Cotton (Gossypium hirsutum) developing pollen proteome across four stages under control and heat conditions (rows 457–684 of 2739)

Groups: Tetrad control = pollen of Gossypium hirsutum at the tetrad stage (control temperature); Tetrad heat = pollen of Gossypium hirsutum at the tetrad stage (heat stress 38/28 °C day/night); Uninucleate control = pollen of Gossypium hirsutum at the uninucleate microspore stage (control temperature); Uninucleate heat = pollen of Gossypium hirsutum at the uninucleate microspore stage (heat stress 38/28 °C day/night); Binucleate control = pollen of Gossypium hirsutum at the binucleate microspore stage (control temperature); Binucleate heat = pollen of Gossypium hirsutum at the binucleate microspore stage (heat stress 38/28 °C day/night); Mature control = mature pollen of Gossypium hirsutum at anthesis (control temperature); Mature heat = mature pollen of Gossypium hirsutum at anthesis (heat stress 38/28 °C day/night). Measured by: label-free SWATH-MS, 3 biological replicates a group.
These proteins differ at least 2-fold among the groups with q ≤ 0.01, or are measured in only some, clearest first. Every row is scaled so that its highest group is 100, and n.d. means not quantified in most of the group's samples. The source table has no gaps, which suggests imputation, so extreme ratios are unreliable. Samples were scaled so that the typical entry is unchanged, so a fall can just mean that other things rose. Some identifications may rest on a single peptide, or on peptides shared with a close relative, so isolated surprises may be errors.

gene_or_accession,name,Tetrad control,Tetrad heat,Uninucleate control,Uninucleate heat,Binucleate control,Binucleate heat,Mature control,Mature heat
LOC107920211,Uncharacterized protein isoform X1,61,36,100,83,18,12,6,8
LOC107933603,Protein ROOT HAIR DEFECTIVE 3 homolog,3,6,3,3,12,13,100,86
LOC107935447,Peptidyl-prolyl cis-trans isomerase E,100,53,37,24,21,15,5,5
LOC107886601,MLP-like protein 423,65,40,59,46,100,68,5,4
UGD4,UDP-glucose 6-dehydrogenase,17,18,100,90,15,13,5,6
LOC107918077,Indole-3-acetic acid-amido synthetase GH3.6,3,5,10,12,63,100,17,11
LOC107942828,DUF21 domain-containing protein At4g14240,13,7,6,6,23,17,90,100
LOC107937317,Complex III subunit II,12,10,9,7,41,30,100,81
Q39797,G.hirsutum (cotton) storage protein (late embryogenesis abundant),3,1,<1,4,13,24,46,100
Q6DXU0,Putative GTP-binding protein,69,61,99,100,45,49,3,16
A0A1U8K950,,6,4,98,100,27,59,6,7
LOC107942751,U6 snRNA-associated Sm-like protein LSm8,100,49,49,27,18,18,4,3
LOC107952103,Proton pump-interactor 1 isoform X2,8,12,7,9,16,16,89,100
LOC107930316,WEB family protein At1g12150,4,5,6,4,13,16,86,100
LOC107908136,Pectinesterase,3,<1,3,1,5,7,100,54
LOC107925627,EF-hand domain-containing protein,7,5,5,3,30,24,100,81
LOC107952215,Histone H2A,100,57,10,10,3,1,4,1
LOC107906952,La protein 1,100,88,46,38,16,15,8,8
LOC107897506,Unconventional myosin-XVIIIa isoform X2,3,2,2,4,19,21,100,77
A0A1U8KBU2,,6,2,2,2,16,19,100,70
LOC107936912,Polygalacturonase isoform X1,4,2,4,6,15,14,78,100
LOC107903449,Dirigent protein,100,57,100,70,68,63,<1,4
LOC107937305,Yippee domain-containing protein,100,68,61,49,<1,9,10,2
LOC107920503,transaldolase,48,26,100,68,28,31,7,4
LOC107891439,RNA-binding protein Y14,100,60,50,30,20,14,6,6
LOC107962309,Elongation factor 2,3,2,5,2,22,16,100,100
A0A1U8NBQ5,,6,9,12,8,31,39,100,96
LOC107959805,procollagen-proline 4-dioxygenase,4,4,5,6,9,19,76,100
LOC107950550,Binding partner of ACD11 1,92,47,37,54,69,100,5,<1
LOC107919627,Binding partner of ACD11 1,15,9,8,3,25,27,100,100
A0A1U8M0W3,,2,1,2,3,17,9,95,100
LOC107945977,Zeta-carotene desaturase,4,6,13,24,89,100,51,32
LOC107922380,Farnesyl pyrophosphate synthase,2,7,71,100,32,49,3,3
LOC107911638,Annexin,4,3,5,5,23,23,100,84
LOC107952658,UDP-arabinopyranose mutase,5,1,2,2,16,20,100,93
LOC107933996,Transmembrane 9 superfamily member,2,5,2,4,7,14,100,88
LOC107930929,Stress-related protein-like,4,5,29,57,55,100,9,8
A0A1U8KYQ0,,4,4,4,3,100,32,11,7
LOC107939646,Histone H2A,100,70,18,21,10,10,1,<1
LOC107958924,glycerophosphodiester phosphodiesterase,5,6,8,4,12,14,100,56
LOC107899067,"Single-stranded DNA-binding protein, mitochondrial isoform X2",100,59,30,23,13,8,4,5
LOC107915751,"Chaperonin 60 subunit beta 2, chloroplastic",19,33,92,86,71,100,8,10
LOC107949098,Chaperone protein dnaJ 10 isoform X1,4,5,5,6,30,41,97,100
LOC107886252,Glutamate dehydrogenase,52,36,100,73,70,69,9,7
LOC107898983,Transaldolase,33,50,68,100,93,70,7,7
LOC107927684,Glycine-rich cell wall structural protein 1.8-like,3,3,5,6,11,6,100,67
Q7XAS4,Transaldolase,41,24,100,76,38,36,8,5
A0A1U8LU39,,74,57,69,100,40,51,7,8
LOC107961637,"20 kDa chaperonin, chloroplastic isoform X1",40,31,80,100,41,26,3,5
LOC107889553,monodehydroascorbate reductase (NADH),10,15,12,14,44,49,91,100
LOC107905681,Fumarylacetoacetase,20,15,100,66,70,43,4,5
A0A1U8L7U0,,3,3,4,5,6,3,100,68
LOC107905398,Pathogenesis-related thaumatin-like protein 3.5,<1,1,100,63,93,24,5,6
LOC107896355,"Cell division protein FtsZ homolog 2-1, chloroplastic isoform X2",100,61,8,11,7,2,3,5
LOC107919818,Monosaccharide-sensing protein 2-like,1,4,1,4,13,15,79,100
LOC107917952,Tubulin beta chain,13,54,6,5,15,19,83,100
LOC107910085,Cysteine proteinase inhibitor 1,5,3,27,14,75,100,34,50
LOC107950394,inositol-3-phosphate synthase,100,54,41,29,14,9,8,7
LOC107936427,Hydroxymethylglutaryl-CoA synthase,14,19,86,100,27,29,8,10
LOC107912992,"Naringenin,2-oxoglutarate 3-dioxygenase",7,4,19,46,100,83,6,11
LOC107960482,"Glycine, alanine and asparagine-rich protein-like",5,4,6,5,7,7,100,85
A0A1U8KBV9,,6,3,5,3,10,13,97,100
LOC107938221,Anthocyanidin reductase 2,50,48,41,100,69,38,3,4
LOC107891002,glutathione transferase,61,86,67,100,49,59,6,5
LOC107918628,Cytochrome P450 704B1,2,4,68,100,6,3,4,3
LOC107910136,UDP-glucose 6-dehydrogenase,8,8,100,69,4,8,14,16
LOC107922156,TBCC domain-containing protein 1,5,10,9,12,11,10,100,85
LOC107945263,Tetraketide alpha-pyrone reductase 2 isoform X1,15,15,100,69,6,4,3,6
LOC107945153,Probable beta-D-xylosidase 5,2,2,2,2,100,46,7,10
LOC107948065,"Cytochrome P450 97B2, chloroplastic",3,3,91,100,11,5,2,2
LOC107920705,Protein ASPARTIC PROTEASE IN GUARD CELL 1,3,<1,100,48,20,4,2,<1
LOC107910600,S-adenosylmethionine synthase,35,30,100,75,12,7,10,9
LOC107894192,Dolichyl-diphosphooligosaccharide--protein glycosyltransferase 48 kDa subunit,44,84,92,100,35,61,4,8
LOC107890513,peptidylprolyl isomerase,7,18,53,100,10,22,9,23
LOC107901309,"glucan endo-1,3-beta-D-glucosidase",4,2,100,52,15,5,4,4
LOC107905795,PHD finger protein ALFIN-LIKE,56,75,100,73,34,27,7,8
LOC107938717,UDP-glycosyltransferase 92A1 isoform X1,7,11,14,15,100,94,11,12
LOC107891029,"Arginine biosynthesis bifunctional protein ArgJ, chloroplastic",48,19,80,59,100,67,7,5
LOC107939077,procollagen-proline 4-dioxygenase,3,1,<1,<1,9,11,69,100
LOC121218583,Heat shock 70 kDa protein 4,51,46,100,71,69,46,3,6
LOC107918812,"Photosynthetic NDH subunit of lumenal location 2, chloroplastic",6,4,<1,1,10,16,100,96
LOC107886182,Ribonuclease,8,5,28,26,24,24,92,100
LOC107890156,Adenylyl-sulfate kinase,4,6,6,2,9,52,100,71
LOC107897149,Sucrose-phosphate synthase,3,7,14,8,12,13,100,92
LOC107898797,Probable beta-D-xylosidase 5,3,5,3,5,100,73,7,12
LOC107905507,Tubulin beta chain,5,17,7,5,28,50,79,100
LOC107954034,Fimbrin-5,2,2,4,3,17,15,100,93
LOC107957476,non-specific serine/threonine protein kinase,<1,3,5,3,16,16,100,83
A0A1U8N8U3,,3,3,10,14,26,31,100,94
LOC107941165,Tubulin beta chain,3,5,12,6,32,39,78,100
LOC107948223,Pyrophosphate--fructose 6-phosphate 1-phosphotransferase subunit alpha,23,31,78,100,48,51,6,6
LOC107890531,"2,3-dimethylmalate lyase isoform X1",18,15,45,40,100,87,5,15
LOC107939013,alcohol dehydrogenase,20,19,84,100,58,65,9,6
LOC107906317,Transmembrane 9 superfamily member,8,32,6,9,14,17,95,100
LOC107905417,Deoxyuridine 5'-triphosphate nucleotidohydrolase,100,41,31,14,4,2,8,5
LOC107930114,ATP-dependent Clp protease proteolytic subunit,100,53,55,26,18,15,4,5
A0A1U8NTK1,,3,3,2,4,15,21,100,74
A0A1U8PWG2,,4,4,5,3,3,14,100,97
LOC107912568,Heparanase-like protein 3,4,5,100,69,33,7,7,11
LOC107954708,Lipase,4,3,42,60,100,92,25,29
LOC107945095,RNA-binding protein Y14,100,55,53,39,14,11,1,4
A0A1U8JJI0,,8,35,6,10,17,22,77,100
LOC107928250,"Single-stranded DNA-binding protein WHY2, mitochondrial",100,94,23,28,13,11,5,3
LOC107925128,Berberine bridge enzyme-like 21,5,4,5,4,7,7,100,88
LOC107960758,Protein STRUBBELIG-RECEPTOR FAMILY 5,3,3,8,6,23,9,100,84
LOC107904720,Xylose isomerase,10,12,28,28,33,28,100,93
LOC107963659,AT-hook motif nuclear-localized protein,100,72,32,20,13,5,6,2
LOC107915337,PR protein class 10,100,66,91,66,87,48,7,5
LOC107903476,GrpE protein homolog,100,78,26,32,16,21,7,12
LOC107907357,GDSL esterase/lipase At1g29660,51,29,100,47,95,37,12,5
LOC107954437,Cytochrome b5,1,4,5,3,15,27,92,100
A0A1U8IZJ3,,5,6,5,4,19,15,100,78
LOC107953481,"Glycine-rich RNA-binding protein 2, mitochondrial",100,54,33,30,21,25,5,9
LOC107939473,Splicing factor 3B subunit 6-like protein,100,71,63,39,26,14,3,16
LOC107898485,"Enoyl-[acyl-carrier-protein] reductase [NADH], chloroplastic",30,14,100,61,23,22,7,8
LOC107926618,Methyltransferase,3,4,6,3,18,11,100,63
A0A1U8I1Q4,,2,6,3,3,7,8,100,95
A0A1U8I4C1,,5,5,5,4,13,23,77,100
LOC107923703,CRIB domain-containing protein RIC7,6,2,4,1,10,7,100,91
LOC107932487,Ferredoxin,7,6,18,9,100,32,23,22
A0A1U8JTX0,,40,29,100,55,61,42,9,6
LOC107929497,"Outer envelope pore protein 37, chloroplastic",1,2,3,2,2,4,100,89
VATE,V-type proton ATPase subunit E,69,50,57,45,100,90,6,11
LOC107893151,5-methyltetrahydropteroyltriglutamate--homocysteine S-methyltransferase,6,10,67,48,100,69,1,5
LOC107941914,"glucan endo-1,3-beta-D-glucosidase",1,8,1,8,14,10,100,77
LIM4,LIM domain protein a,2,2,2,1,5,5,96,100
A0A1U8NVX0,,2,3,5,17,27,37,66,100
LOC107950386,Apoptotic chromatin condensation inducer in the nucleus-like,100,81,53,42,25,11,5,5
LOC107920466,"Uncharacterized protein At1g32220, chloroplastic",57,52,81,100,64,93,7,8
LOC107932833,Endoglucanase,1,<1,5,2,5,5,100,85
LOC107954732,Ras-related protein RABB1c-like,2,5,9,6,18,31,100,73
LOC107886328,Probable methyltransferase At1g27930,4,5,55,100,6,3,8,4
LOC107892841,Actin-depolymerizing factor 7,4,4,3,3,15,15,100,89
LOC107940252,V-type proton ATPase subunit H,6,9,17,18,52,54,100,78
LOC107889605,low-specificity L-threonine aldolase,6,5,61,50,100,69,33,32
LOC107949064,Protein transport protein Sec61 subunit beta,6,10,7,4,6,15,86,100
LOC107905012,"Long chain acyl-CoA synthetase 9, chloroplastic",1,2,2,2,14,14,100,84
LOC107950672,"ATP synthase subunit g, mitochondrial-like",4,5,5,3,60,50,100,93
LOC107942735,Sm protein F,100,74,59,35,34,22,3,3
LOC107955371,"Acyl-coenzyme A thioesterase 9, mitochondrial",8,14,85,100,9,11,12,14
LOC107922505,Protein disulfide-isomerase,37,43,86,100,80,93,7,7
LOC107953391,"Thioredoxin M3, chloroplastic isoform X3",100,67,31,22,29,17,4,4
LOC107893023,Paired amphipathic helix protein Sin3-like 2 isoform X1,100,37,39,46,4,3,4,9
LOC107931769,Heparanase-like protein 2,5,4,23,32,100,63,85,63
A0A1U8NSA9,,52,43,100,76,8,2,35,22
LOC107899967,SNW/SKI-interacting protein A,100,64,41,40,19,16,1,8
LOC107920497,Ubiquitin receptor RAD23,100,39,37,32,5,14,4,2
LOC107946852,UMP-CMP kinase,3,4,41,61,74,100,38,39
LOC107947461,Fasciclin-like arabinogalactan protein 21,60,100,3,3,1,4,2,4
A0A1U8KRE8,,8,8,10,8,28,22,98,100
LOC107932387,Dihydrolipoamide acetyltransferase component of pyruvate dehydrogenase complex,34,22,100,93,23,19,8,9
LOC107953346,Uncharacterized protein isoform X2,3,4,2,2,18,19,100,66
LOC107924119,DJ-1 protein homolog E-like,6,3,45,52,100,83,7,6
LOC107954030,Heterogeneous nuclear ribonucleoprotein 1,100,80,45,35,18,14,8,8
LOC107959043,UBP1-associated protein 2B-like,1,3,7,7,15,1,100,94
LOC107933331,"Small heat shock protein, chloroplastic",74,100,12,38,6,40,17,15
LOC107924587,Uncharacterized protein isoform X1,2,7,16,41,34,100,12,10
LOC107927473,"phosphoglycerate mutase (2,3-diphosphoglycerate-independent)",4,5,4,4,4,8,100,100
LOC107924128,60S ribosomal protein L14-2,100,65,30,25,19,18,9,9
LOC107938200,UDP-glucuronate decarboxylase,100,57,60,42,14,12,7,6
LOC107947253,Spermine synthase,13,11,100,79,27,22,37,35
LOC107939256,Formate--tetrahydrofolate ligase,13,13,26,19,45,45,92,100
LOC107912931,Glutathione S-transferase,4,6,6,5,57,69,100,96
LOC107945287,allantoate deiminase,18,18,7,4,54,53,100,97
LOC107905464,Peroxidase,100,49,69,56,21,14,6,7
LOC107959854,Universal stress protein A-like protein,100,62,34,43,31,31,4,2
LOC107901141,60S ribosomal protein L31-like,100,80,41,45,26,25,6,3
LOC107946953,Probable calcium-binding protein CML13,100,52,71,40,38,32,5,7
LOC107921798,Uncharacterized protein,3,5,2,6,7,6,100,79
A0A1U8KF22,,5,14,41,100,36,56,7,7
LOC107910953,protein disulfide-isomerase,13,11,8,10,20,20,96,100
LOC107948512,40S ribosomal protein S5,8,5,3,4,47,33,66,100
LOC107936049,Heat shock 70 kDa protein,58,100,36,76,13,46,7,7
LOC107941127,"DNA repair RAD52-like protein 2, chloroplastic",100,72,58,57,40,14,15,4
LOC107896610,Major pollen allergen Bet v 1-A,100,58,95,69,86,61,4,10
LOC107937826,Phosphoinositide phosphatase SAC7,1,2,<1,5,21,23,100,69
A0A1U8LNL2,,21,29,100,79,66,80,7,10
LOC107894774,Acyl carrier protein,5,4,33,42,100,100,9,10
LOC107963588,Acyl-CoA-binding protein-like isoform X1,10,4,46,29,100,72,37,34
LOC107889031,Proteasome subunit alpha type,55,32,100,52,37,33,8,9
LOC107908200,Hexosyltransferase,49,100,32,87,16,16,6,5
A0A1U8LBT3,,2,12,100,69,6,7,9,11
LOC107931244,Co-chaperone protein p23,100,70,99,63,41,37,10,10
LOC107908844,Mitotic checkpoint protein BUB3.2 isoform X1,100,62,50,33,17,13,8,9
LOC107941454,Probable calcium-binding protein CML27,12,6,5,3,15,9,100,87
LOC107900169,Fasciclin-like arabinogalactan protein 14,10,14,8,4,77,66,45,100
LOC107954864,"Cytochrome P450 97B2, chloroplastic",1,2,100,95,12,5,7,3
LOC107887782,Non-specific lipid-transfer protein 2,<1,<1,13,13,100,23,1,1
LOC107924144,"Acetyl-CoA acetyltransferase, cytosolic 1",8,8,100,66,24,26,8,8
LOC107921978,glycerophosphodiester phosphodiesterase,9,21,24,15,100,31,13,11
LOC107958158,MFP1 attachment factor 1,100,48,67,54,34,32,5,12
LOC107960094,anthranilate synthase,66,100,23,27,9,12,5,5
LOC107919071,fumarate hydratase,2,7,4,1,17,13,100,91
LOC107938838,TBCC domain-containing protein 1,1,20,38,33,51,47,100,93
LOC107922277,Aldehyde dehydrogenase,15,13,14,16,26,32,90,100
LOC107933917,"UDP-glucose 4,6-dehydratase",28,54,72,100,5,5,8,10
LOC107910055,Pyrophosphate--fructose 6-phosphate 1-phosphotransferase subunit beta,39,54,100,100,29,45,4,5
D2D337,"Alpha-1,4 glucan phosphorylase",4,7,10,9,40,38,100,82
LOC107929675,RGG repeats nuclear RNA binding protein A,100,41,41,25,28,22,4,12
LOC107900253,Aspartic proteinase 36,6,4,4,2,23,4,86,100
atp4,ATP synthase protein MI25,4,13,9,16,30,35,100,72
LOC107935941,"Alpha-1,4 glucan phosphorylase",2,17,18,25,38,38,90,100
A0A1U8JEX8,,88,100,16,11,12,10,4,8
A0A1U8P249,,3,6,4,2,3,5,100,96
LOC107904465,Long-chain-fatty-acid--CoA ligase,7,9,4,6,18,22,98,100
LOC107926760,AT-hook motif nuclear-localized protein,<1,2,100,46,1,2,4,5
LOC107898021,DNA polymerase alpha subunit B,7,8,66,100,46,1,4,1
LOC107937928,Serine/arginine-rich splicing factor RSZ22,100,44,34,15,13,7,13,12
LOC107925660,monodehydroascorbate reductase (NADH),12,15,14,15,30,37,95,100
LOC107906537,Osmotin-like protein,100,71,82,46,31,36,7,7
LOC107887362,Probable leucine-rich repeat receptor-like protein kinase At1g35710,5,4,5,8,18,18,100,71
LOC107888744,Tubulin beta chain,6,24,25,21,100,92,6,6
LOC107933223,Pectinesterase,5,3,3,5,6,7,100,68
LOC107887413,Aconitate hydratase,12,9,13,11,25,21,71,100
LOC107943566,"Glycine-rich RNA-binding protein 2, mitochondrial",74,43,24,16,12,10,83,100
LOC107890888,1-deoxy-D-xylulose-5-phosphate reductoisomerase,5,6,78,100,70,89,3,9
LOC107957560,Pathogenesis-related thaumatin-like protein 3.5,3,2,56,37,100,44,6,10
LOC107915336,Protein NETWORKED 2D,12,8,8,5,16,22,91,100
LOC107922441,Proteasome subunit beta,47,34,100,50,44,32,12,10
LOC107886419,Pathogenesis-related thaumatin-like protein 3.5,1,2,1,2,10,8,4,100
LOC107924418,Nucleolar protein 56,31,100,53,52,52,49,6,7
LOC107922844,Probable methyltransferase PMT27 isoform X1,8,4,7,7,14,18,93,100
LOC107912082,SNF1-related protein kinase regulatory subunit gamma-1-like,8,5,8,30,30,30,100,72
LOC107888373,Proteasome subunit beta,51,36,100,57,54,45,11,11
LOC107903170,Uncharacterized protein,8,3,7,8,72,84,90,100
LOC107945801,Cold shock domain-containing protein 3,100,69,55,36,14,9,10,7
LOC107922988,Pectin acetylesterase,14,7,15,11,100,81,61,43
LOC107894667,"Acyltransferase-like protein At1g54570, chloroplastic",1,3,31,39,100,70,23,6